Proteins of extracellular vesicles from four human diffuse large B-cell lymphoma cell lines (1 to 165 of 660)

Extracellular vesicles were isolated by size-exclusion chromatography from cultures of four human diffuse large B-cell lymphoma cell lines: OCI-LY7, Riva, SUDHL-4 and U-2932. Their proteins were then measured by label-free mass spectrometry. These vesicles carry membrane and cytoplasmic proteins from the cells that release them, so they are studied as possible circulating markers of lymphoma. The lines are commonly grouped by cell of origin, with OCI-LY7 and SUDHL-4 usually classed as germinal-centre type and Riva and U-2932 as activated B-cell type.

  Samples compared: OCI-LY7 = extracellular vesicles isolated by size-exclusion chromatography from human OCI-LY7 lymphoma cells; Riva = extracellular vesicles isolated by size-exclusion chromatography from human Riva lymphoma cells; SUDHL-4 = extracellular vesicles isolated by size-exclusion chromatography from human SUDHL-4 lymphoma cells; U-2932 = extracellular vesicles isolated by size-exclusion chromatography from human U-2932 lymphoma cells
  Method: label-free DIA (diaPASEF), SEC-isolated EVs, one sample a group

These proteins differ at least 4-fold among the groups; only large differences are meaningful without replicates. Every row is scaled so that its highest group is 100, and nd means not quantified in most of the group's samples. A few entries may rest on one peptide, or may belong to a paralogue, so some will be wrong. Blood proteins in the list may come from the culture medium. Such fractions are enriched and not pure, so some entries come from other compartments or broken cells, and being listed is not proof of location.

B2M (Beta-2-microglobulin): OCI-LY7 = 25, Riva = 18, SUDHL-4 = 13, U-2932 = 100; NCK1 (SH2/SH3 adapter protein NCK1): OCI-LY7 = 20, Riva = 100, SUDHL-4 = 85, U-2932 = 60; CD37 (Leukocyte antigen CD37): OCI-LY7 = 5, Riva = 100, SUDHL-4 = 20, U-2932 = 10; PDCD6IP (Programmed cell death 6-interacting protein): OCI-LY7 = 4, Riva = 100, SUDHL-4 = 4, U-2932 = 3; SLC3A2 (Amino acid transporter heavy chain SLC3A2): OCI-LY7 = 25, Riva = 42, SUDHL-4 = 54, U-2932 = 100; HLA-DRA (HLA class II histocompatibility antigen, DR alpha chain): OCI-LY7 = 100, Riva = 9, SUDHL-4 = 56, U-2932 = 92; PKM (Pyruvate kinase PKM): OCI-LY7 = 31, Riva = 23, SUDHL-4 = 37, U-2932 = 100; SLC1A4 (Neutral amino acid transporter A): OCI-LY7 = 17, Riva = 25, SUDHL-4 = 12, U-2932 = 100; LARP1 (La-related protein 1): OCI-LY7 = 20, Riva = 100, SUDHL-4 = 66, U-2932 = 59; RPL24 (Large ribosomal subunit protein eL24): OCI-LY7 = 100, Riva = 34, SUDHL-4 = 40, U-2932 = 6; TSPAN4 (Tetraspanin-4): OCI-LY7 = 4, Riva = 100, SUDHL-4 = nd, U-2932 = nd; PNPLA7 (Patatin-like phospholipase domain-containing protein 7): OCI-LY7 = 54, Riva = 100, SUDHL-4 = 63, U-2932 = 20; SDCBP (Syntenin-1): OCI-LY7 = 7, Riva = 100, SUDHL-4 = 6, U-2932 = 4; GPRIN1 (G protein-regulated inducer of neurite outgrowth 1): OCI-LY7 = 56, Riva = 8, SUDHL-4 = 100, U-2932 = 23; GNA13 (Guanine nucleotide-binding protein subunit alpha-13): OCI-LY7 = <1, Riva = 15, SUDHL-4 = 3, U-2932 = 100; TCP1 (T-complex protein 1 subunit alpha): OCI-LY7 = 100, Riva = 21, SUDHL-4 = 54, U-2932 = 32; SLC1A5 (Neutral amino acid transporter B(0)): OCI-LY7 = 15, Riva = 24, SUDHL-4 = 18, U-2932 = 100; SNRPE (Small nuclear ribonucleoprotein E): OCI-LY7 = 37, Riva = 19, SUDHL-4 = 100, U-2932 = 66; NARS1 (Asparagine--tRNA ligase, cytoplasmic): OCI-LY7 = 23, Riva = 73, SUDHL-4 = 21, U-2932 = 100; MTCL3 (Microtubule cross-linking factor 3): OCI-LY7 = 100, Riva = 6, SUDHL-4 = 9, U-2932 = 3; EHD3 (EH domain-containing protein 3): OCI-LY7 = 15, Riva = 91, SUDHL-4 = 25, U-2932 = 100; GRB2 (Growth factor receptor-bound protein 2): OCI-LY7 = 12, Riva = 100, SUDHL-4 = 9, U-2932 = 14; PTPRC (Receptor-type tyrosine-protein phosphatase C): OCI-LY7 = 45, Riva = 15, SUDHL-4 = 1, U-2932 = 100; SLC2A5 (Solute carrier family 2, facilitated glucose transporter member 5): OCI-LY7 = 8, Riva = 15, SUDHL-4 = 37, U-2932 = 100; LYN (Tyrosine-protein kinase Lyn): OCI-LY7 = 17, Riva = 100, SUDHL-4 = 41, U-2932 = 55; GLOD4 (Glyoxalase domain-containing protein 4): OCI-LY7 = <1, Riva = nd, SUDHL-4 = 100, U-2932 = <1.
CD79A (B-cell antigen receptor complex-associated protein alpha chain): OCI-LY7 = <1, Riva = 100, SUDHL-4 = 90, U-2932 = 12; P0DOX6 (Immunoglobulin mu heavy chain): OCI-LY7 = 100, Riva = 12, SUDHL-4 = 9, U-2932 = 44; EHD1 (EH domain-containing protein 1): OCI-LY7 = 10, Riva = 88, SUDHL-4 = 24, U-2932 = 100; RPL28 (Large ribosomal subunit protein eL28): OCI-LY7 = 100, Riva = 1, SUDHL-4 = 30, U-2932 = 16; CLIC4 (Chloride intracellular channel protein 4): OCI-LY7 = 16, Riva = 100, SUDHL-4 = 39, U-2932 = 69; MVB12B (Multivesicular body subunit 12B): OCI-LY7 = <1, Riva = 100, SUDHL-4 = <1, U-2932 = <1; HLA-C (HLA class I histocompatibility antigen, C alpha chain): OCI-LY7 = 11, Riva = 16, SUDHL-4 = 7, U-2932 = 100; TFRC (Transferrin receptor protein 1): OCI-LY7 = 18, Riva = 28, SUDHL-4 = 22, U-2932 = 100; PRDX1 (Peroxiredoxin-1): OCI-LY7 = 57, Riva = 25, SUDHL-4 = 100, U-2932 = 73; H4C1 (Histone H4): OCI-LY7 = 100, Riva = 21, SUDHL-4 = 95, U-2932 = 15; MAP4K4 (Mitogen-activated protein kinase kinase kinase kinase 4): OCI-LY7 = 6, Riva = 100, SUDHL-4 = 12, U-2932 = 4; ACSL4 (Long-chain-fatty-acid--CoA ligase 4): OCI-LY7 = 21, Riva = 48, SUDHL-4 = 42, U-2932 = 100; HSPE1 (10 kDa heat shock protein, mitochondrial): OCI-LY7 = 100, Riva = 25, SUDHL-4 = 81, U-2932 = 26; PAICS (Bifunctional phosphoribosylaminoimidazole carboxylase/phosphoribosylaminoimidazole succinocarboxamide synthetase): OCI-LY7 = 46, Riva = 25, SUDHL-4 = 48, U-2932 = 100; PDCD6 (Programmed cell death protein 6): OCI-LY7 = 30, Riva = 100, SUDHL-4 = 27, U-2932 = 24; S100A14 (Protein S100-A14): OCI-LY7 = 20, Riva = 100, SUDHL-4 = 53, U-2932 = 48; PGK1 (Phosphoglycerate kinase 1): OCI-LY7 = 73, Riva = 15, SUDHL-4 = 100, U-2932 = 100; ICAM3 (Intercellular adhesion molecule 3): OCI-LY7 = 100, Riva = 23, SUDHL-4 = 51, U-2932 = 12; FDPS (Farnesyl pyrophosphate synthase): OCI-LY7 = 11, Riva = 100, SUDHL-4 = 33, U-2932 = 48; ANXA6 (Annexin A6): OCI-LY7 = 2, Riva = 23, SUDHL-4 = 100, U-2932 = 13; PFN2 (Profilin-2): OCI-LY7 = 100, Riva = <1, SUDHL-4 = 5, U-2932 = <1; RAP2B (Ras-related protein Rap-2b): OCI-LY7 = 11, Riva = 44, SUDHL-4 = 27, U-2932 = 100; CCT3 (T-complex protein 1 subunit gamma): OCI-LY7 = 100, Riva = 19, SUDHL-4 = 66, U-2932 = 50; CD63 (CD63 antigen): OCI-LY7 = nd, Riva = 100, SUDHL-4 = 6, U-2932 = 9; GPI (Glucose-6-phosphate isomerase): OCI-LY7 = 19, Riva = 100, SUDHL-4 = 47, U-2932 = 64; VPS28 (Vacuolar protein sorting-associated protein 28 homolog): OCI-LY7 = 3, Riva = 100, SUDHL-4 = 2, U-2932 = 3.
BMP1 (Bone morphogenetic protein 1): OCI-LY7 = 97, Riva = 100, SUDHL-4 = 10, U-2932 = 55; UVRAG (UV radiation resistance-associated gene protein): OCI-LY7 = 16, Riva = 20, SUDHL-4 = 100, U-2932 = 12; GCHFR (GTP cyclohydrolase 1 feedback regulatory protein): OCI-LY7 = 18, Riva = 73, SUDHL-4 = 100, U-2932 = 48; CYRIB (CYFIP-related Rac1 interactor B): OCI-LY7 = 15, Riva = 39, SUDHL-4 = 100, U-2932 = 36; H2AC4/H2AC25/H2AC6 (Histone H2A type 1-B/E): OCI-LY7 = 71, Riva = 8, SUDHL-4 = 100, U-2932 = 8; PRDX6 (Peroxiredoxin-6): OCI-LY7 = 24, Riva = 61, SUDHL-4 = 53, U-2932 = 100; LSP1 (Lymphocyte-specific protein 1): OCI-LY7 = 19, Riva = 45, SUDHL-4 = 50, U-2932 = 100; CD81 (CD81 antigen): OCI-LY7 = 17, Riva = 100, SUDHL-4 = 17, U-2932 = 18; GOLGA7 (Golgin subfamily A member 7): OCI-LY7 = 11, Riva = 100, SUDHL-4 = 46, U-2932 = 39; ERBIN (Erbin): OCI-LY7 = 22, Riva = 20, SUDHL-4 = 22, U-2932 = 100; DIP2B (Disco-interacting protein 2 homolog B): OCI-LY7 = 4, Riva = 100, SUDHL-4 = 10, U-2932 = 14; HLA-B (HLA class I histocompatibility antigen, B alpha chain): OCI-LY7 = 35, Riva = 25, SUDHL-4 = nd, U-2932 = 100; MME (Neprilysin): OCI-LY7 = 36, Riva = <1, SUDHL-4 = 100, U-2932 = 51; PSMB1 (Proteasome subunit beta type-1): OCI-LY7 = 70, Riva = 100, SUDHL-4 = 22, U-2932 = 47; H2AZ1/H2AZ2 (Histone H2A.Z): OCI-LY7 = 100, Riva = 8, SUDHL-4 = 52, U-2932 = 10; ANXA2 (Annexin A2): OCI-LY7 = 15, Riva = 49, SUDHL-4 = 24, U-2932 = 100; TSG101 (Tumor susceptibility gene 101 protein): OCI-LY7 = 2, Riva = 100, SUDHL-4 = 1, U-2932 = 2; GNAI3 (Guanine nucleotide-binding protein G(i) subunit alpha-3): OCI-LY7 = 17, Riva = 56, SUDHL-4 = 17, U-2932 = 100; SH3PXD2A (SH3 and PX domain-containing protein 2A): OCI-LY7 = 6, Riva = 100, SUDHL-4 = 68, U-2932 = nd; CD74 (HLA class II histocompatibility antigen gamma chain): OCI-LY7 = 12, Riva = 10, SUDHL-4 = 6, U-2932 = 100; IGSF8 (Immunoglobulin superfamily member 8): OCI-LY7 = 16, Riva = 100, SUDHL-4 = 13, U-2932 = 11; TOP1 (DNA topoisomerase 1): OCI-LY7 = 100, Riva = 43, SUDHL-4 = 43, U-2932 = 17; LIMA1 (LIM domain and actin-binding protein 1): OCI-LY7 = 100, Riva = nd, SUDHL-4 = <1, U-2932 = <1; MS4A1 (B-lymphocyte antigen CD20): OCI-LY7 = 58, Riva = 12, SUDHL-4 = 100, U-2932 = 62; RHOG (Rho-related GTP-binding protein RhoG): OCI-LY7 = 18, Riva = 100, SUDHL-4 = 86, U-2932 = 96; COL6A3 (Collagen alpha-3(VI) chain): OCI-LY7 = 66, Riva = 100, SUDHL-4 = 44, U-2932 = 22.
PGM3 (Phosphoacetylglucosamine mutase): OCI-LY7 = 1, Riva = 100, SUDHL-4 = nd, U-2932 = nd; PEF1 (Peflin): OCI-LY7 = 23, Riva = 100, SUDHL-4 = 27, U-2932 = 43; PSMB10 (Proteasome subunit beta type-10): OCI-LY7 = 100, Riva = 2, SUDHL-4 = 5, U-2932 = 26; SOD1 (Superoxide dismutase [Cu-Zn]): OCI-LY7 = 32, Riva = 2, SUDHL-4 = 100, U-2932 = 24; LGALS3BP (Galectin-3-binding protein): OCI-LY7 = 7, Riva = 11, SUDHL-4 = 1, U-2932 = 100; H2AC11/H2AC7/H2AC12/… (Histone H2A type 1): OCI-LY7 = 49, Riva = 1, SUDHL-4 = 100, U-2932 = 3; NEDD4L (E3 ubiquitin-protein ligase NEDD4-like): OCI-LY7 = nd, Riva = 100, SUDHL-4 = 23, U-2932 = 46; ACTC1/ACTA1 (Actin, alpha cardiac muscle 1): OCI-LY7 = 13, Riva = 100, SUDHL-4 = 43, U-2932 = 74; PHGDH (D-3-phosphoglycerate dehydrogenase): OCI-LY7 = 100, Riva = 31, SUDHL-4 = <1, U-2932 = 76; PARP4 (Protein mono-ADP-ribosyltransferase PARP4): OCI-LY7 = nd, Riva = 20, SUDHL-4 = 33, U-2932 = 100; COTL1 (Coactosin-like protein): OCI-LY7 = 15, Riva = 17, SUDHL-4 = 100, U-2932 = 69; HLA-DRB1 (HLA class II histocompatibility antigen, DRB1 beta chain): OCI-LY7 = 49, Riva = 7, SUDHL-4 = 100, U-2932 = 96; SLC44A2 (Choline transporter-like protein 2): OCI-LY7 = 28, Riva = 100, SUDHL-4 = 27, U-2932 = 7; TSPAN9 (Tetraspanin-9): OCI-LY7 = 7, Riva = 100, SUDHL-4 = 40, U-2932 = 11; HLA-G (HLA class I histocompatibility antigen, alpha chain G): OCI-LY7 = 5, Riva = nd, SUDHL-4 = 13, U-2932 = 100; ATP10D (Phospholipid-transporting ATPase VD): OCI-LY7 = 4, Riva = nd, SUDHL-4 = 100, U-2932 = 11; HSPB1 (Heat shock protein beta-1): OCI-LY7 = 21, Riva = 100, SUDHL-4 = 16, U-2932 = 21; ICOSLG (ICOS ligand): OCI-LY7 = 96, Riva = 100, SUDHL-4 = 48, U-2932 = 15; SH3BGRL3 (SH3 domain-binding glutamic acid-rich-like protein 3): OCI-LY7 = 18, Riva = nd, SUDHL-4 = 100, U-2932 = 59; RPS23 (Small ribosomal subunit protein uS12): OCI-LY7 = 100, Riva = nd, SUDHL-4 = 11, U-2932 = 2; FLOT2 (Flotillin-2): OCI-LY7 = 22, Riva = 100, SUDHL-4 = 19, U-2932 = 8; SYPL1 (Synaptophysin-like protein 1): OCI-LY7 = 100, Riva = nd, SUDHL-4 = 23, U-2932 = 13; HLA-DQB1 (HLA class II histocompatibility antigen, DQ beta 1 chain): OCI-LY7 = 8, Riva = nd, SUDHL-4 = 100, U-2932 = 2; ALDOA (Fructose-bisphosphate aldolase A): OCI-LY7 = 100, Riva = 15, SUDHL-4 = 52, U-2932 = 65; HAS1 (Hyaluronan synthase 1): OCI-LY7 = 100, Riva = 3, SUDHL-4 = 65, U-2932 = 24; LMAN1 (Protein ERGIC-53): OCI-LY7 = 8, Riva = 9, SUDHL-4 = 3, U-2932 = 100.
FH (Fumarate hydratase, mitochondrial): OCI-LY7 = 12, Riva = 13, SUDHL-4 = 20, U-2932 = 100; SERPINB1 (Leukocyte elastase inhibitor): OCI-LY7 = 2, Riva = 36, SUDHL-4 = 28, U-2932 = 100; LAT2 (Linker for activation of T-cells family member 2): OCI-LY7 = 10, Riva = 34, SUDHL-4 = 100, U-2932 = 34; HMGB1 (High mobility group protein B1): OCI-LY7 = 100, Riva = nd, SUDHL-4 = 38, U-2932 = 12; ATP2C1 (Calcium-transporting ATPase type 2C member 1): OCI-LY7 = 8, Riva = nd, SUDHL-4 = 100, U-2932 = nd; MOB3A (MOB kinase activator 3A): OCI-LY7 = 7, Riva = 6, SUDHL-4 = 39, U-2932 = 100; EHD4 (EH domain-containing protein 4): OCI-LY7 = 23, Riva = 64, SUDHL-4 = 100, U-2932 = 39; LGALS7 (Galectin-7): OCI-LY7 = 8, Riva = 73, SUDHL-4 = 100, U-2932 = 43; TUBB3 (Tubulin beta-3 chain): OCI-LY7 = 100, Riva = 14, SUDHL-4 = 45, U-2932 = 28; STXBP2 (Syntaxin-binding protein 2): OCI-LY7 = 14, Riva = 40, SUDHL-4 = 30, U-2932 = 100; RPS19 (Small ribosomal subunit protein eS19): OCI-LY7 = 3, Riva = 1, SUDHL-4 = 100, U-2932 = 45; USP16 (Ubiquitin carboxyl-terminal hydrolase 16): OCI-LY7 = 5, Riva = 99, SUDHL-4 = 82, U-2932 = 100; DDT (D-dopachrome decarboxylase): OCI-LY7 = 100, Riva = 17, SUDHL-4 = 26, U-2932 = 99; NPTN (Neuroplastin): OCI-LY7 = 11, Riva = 14, SUDHL-4 = 31, U-2932 = 100; AHCY (Adenosylhomocysteinase): OCI-LY7 = 100, Riva = 3, SUDHL-4 = 12, U-2932 = 5; SLC43A3 (Equilibrative nucleobase transporter 1): OCI-LY7 = 2, Riva = nd, SUDHL-4 = 32, U-2932 = 100; PTK7 (Inactive tyrosine-protein kinase 7): OCI-LY7 = 26, Riva = 100, SUDHL-4 = 25, U-2932 = 23; BROX (BRO1 domain-containing protein BROX): OCI-LY7 = 6, Riva = 100, SUDHL-4 = 4, U-2932 = 10; PPP2R2A (Serine/threonine-protein phosphatase 2A 55 kDa regulatory subunit B alpha isoform): OCI-LY7 = 100, Riva = 24, SUDHL-4 = 7, U-2932 = 16; CYRIA (CYFIP-related Rac1 interactor A): OCI-LY7 = 14, Riva = 93, SUDHL-4 = 41, U-2932 = 100; TXNL1 (Thioredoxin-like protein 1): OCI-LY7 = 34, Riva = 7, SUDHL-4 = 7, U-2932 = 100; CD9 (CD9 antigen): OCI-LY7 = 6, Riva = 100, SUDHL-4 = 19, U-2932 = 90; CPNE2 (Copine-2): OCI-LY7 = 23, Riva = 100, SUDHL-4 = nd, U-2932 = nd; YBX1 (Y-box-binding protein 1): OCI-LY7 = 100, Riva = 35, SUDHL-4 = 18, U-2932 = 51; COL4A1 (Collagen alpha-1(IV) chain): OCI-LY7 = 66, Riva = 100, SUDHL-4 = 38, U-2932 = 20; SPTAN1 (Spectrin alpha chain, non-erythrocytic 1): OCI-LY7 = 92, Riva = 61, SUDHL-4 = 14, U-2932 = 100.
VAMP8 (Vesicle-associated membrane protein 8): OCI-LY7 = 12, Riva = 91, SUDHL-4 = 100, U-2932 = 53; NAXE (NAD(P)H-hydrate epimerase): OCI-LY7 = 18, Riva = 66, SUDHL-4 = 42, U-2932 = 100; MACROH2A1 (Core histone macro-H2A.1): OCI-LY7 = 100, Riva = 40, SUDHL-4 = 70, U-2932 = 24; XRCC5 (X-ray repair cross-complementing protein 5): OCI-LY7 = 100, Riva = 11, SUDHL-4 = 40, U-2932 = 21; SYK (Tyrosine-protein kinase SYK): OCI-LY7 = 8, Riva = 100, SUDHL-4 = 15, U-2932 = 15; ALDH7A1 (Alpha-aminoadipic semialdehyde dehydrogenase): OCI-LY7 = <1, Riva = nd, SUDHL-4 = nd, U-2932 = 100; HLA-DPB1 (HLA class II histocompatibility antigen, DP beta 1 chain): OCI-LY7 = 76, Riva = 10, SUDHL-4 = 100, U-2932 = 18; RPL9 (Large ribosomal subunit protein uL6): OCI-LY7 = 100, Riva = 8, SUDHL-4 = 75, U-2932 = 21; PPP1CB (Serine/threonine-protein phosphatase PP1-beta catalytic subunit): OCI-LY7 = <1, Riva = 80, SUDHL-4 = 26, U-2932 = 100; SRSF4 (Serine/arginine-rich splicing factor 4): OCI-LY7 = 12, Riva = 100, SUDHL-4 = 38, U-2932 = 56; MTPN (Myotrophin): OCI-LY7 = 34, Riva = 9, SUDHL-4 = 100, U-2932 = 20; SLC29A1 (Equilibrative nucleoside transporter 1): OCI-LY7 = <1, Riva = 10, SUDHL-4 = 100, U-2932 = 8; AK2 (Adenylate kinase 2, mitochondrial): OCI-LY7 = 19, Riva = 17, SUDHL-4 = 100, U-2932 = 28; USP7 (Ubiquitin carboxyl-terminal hydrolase 7): OCI-LY7 = 22, Riva = 54, SUDHL-4 = 35, U-2932 = 100; GPC2 (Glypican-2): OCI-LY7 = 5, Riva = 100, SUDHL-4 = nd, U-2932 = nd; COL6A2 (Collagen alpha-2(VI) chain): OCI-LY7 = 100, Riva = 26, SUDHL-4 = 67, U-2932 = 8; KIF23 (Kinesin-like protein KIF23): OCI-LY7 = 100, Riva = 70, SUDHL-4 = 23, U-2932 = 20; MYO1C (Unconventional myosin-Ic): OCI-LY7 = 22, Riva = 64, SUDHL-4 = 25, U-2932 = 100; GRAP (GRB2-related adapter protein): OCI-LY7 = 9, Riva = 100, SUDHL-4 = 6, U-2932 = 3; GNAS (Guanine nucleotide-binding protein G(s) subunit alpha isoforms short): OCI-LY7 = 23, Riva = 38, SUDHL-4 = 60, U-2932 = 100; LSR (Lipolysis-stimulated lipoprotein receptor): OCI-LY7 = 3, Riva = 100, SUDHL-4 = 22, U-2932 = 10; RPL14 (Large ribosomal subunit protein eL14): OCI-LY7 = 100, Riva = 14, SUDHL-4 = 44, U-2932 = 14; MIF (Macrophage migration inhibitory factor): OCI-LY7 = 100, Riva = 24, SUDHL-4 = 47, U-2932 = 22; PLEK (Pleckstrin): OCI-LY7 = 9, Riva = 22, SUDHL-4 = 34, U-2932 = 100; GNB4 (Guanine nucleotide-binding protein subunit beta-4): OCI-LY7 = 15, Riva = 13, SUDHL-4 = 17, U-2932 = 100; CNDP2 (Cytosolic non-specific dipeptidase): OCI-LY7 = 19, Riva = 46, SUDHL-4 = 100, U-2932 = 34.
PERP (p53 apoptosis effector related to PMP-22): OCI-LY7 = 11, Riva = 100, SUDHL-4 = 15, U-2932 = 21; HPRT1 (Hypoxanthine-guanine phosphoribosyltransferase): OCI-LY7 = 13, Riva = 26, SUDHL-4 = 100, U-2932 = 76; THOP1 (Thimet oligopeptidase): OCI-LY7 = 22, Riva = 27, SUDHL-4 = 51, U-2932 = 100; GDI1 (Rab GDP dissociation inhibitor alpha): OCI-LY7 = 21, Riva = 100, SUDHL-4 = 36, U-2932 = 60; ARL6IP5 (PRA1 family protein 3): OCI-LY7 = 19, Riva = 100, SUDHL-4 = 26, U-2932 = 13; MFGE8 (Lactadherin): OCI-LY7 = 9, Riva = 100, SUDHL-4 = 10, U-2932 = <1; WDR48 (WD repeat-containing protein 48): OCI-LY7 = 1, Riva = nd, SUDHL-4 = 100, U-2932 = 49; PBDC1 (Protein PBDC1): OCI-LY7 = 9, Riva = 50, SUDHL-4 = 100, U-2932 = 94; HLA-DPA1 (HLA class II histocompatibility antigen, DP alpha 1 chain): OCI-LY7 = 68, Riva = 2, SUDHL-4 = nd, U-2932 = 100.

The classic exosome biogenesis proteins ALIX (PDCD6IP), syntenin-1 (SDCBP) and tetraspanin-4 are highest in Riva vesicles and far lower in the other lines. Histones and ribosomal proteins are relatively high in the OCI-LY7 and SUDHL-4 preparations, which suggests co-isolated nuclear or cytoplasmic material, so part of the variation may reflect how pure each vesicle preparation was rather than cell-line biology. The B-cell receptor component CD79A is strong in Riva and SUDHL-4 vesicles but barely detected in OCI-LY7, and CD45 (PTPRC) is lowest in SUDHL-4.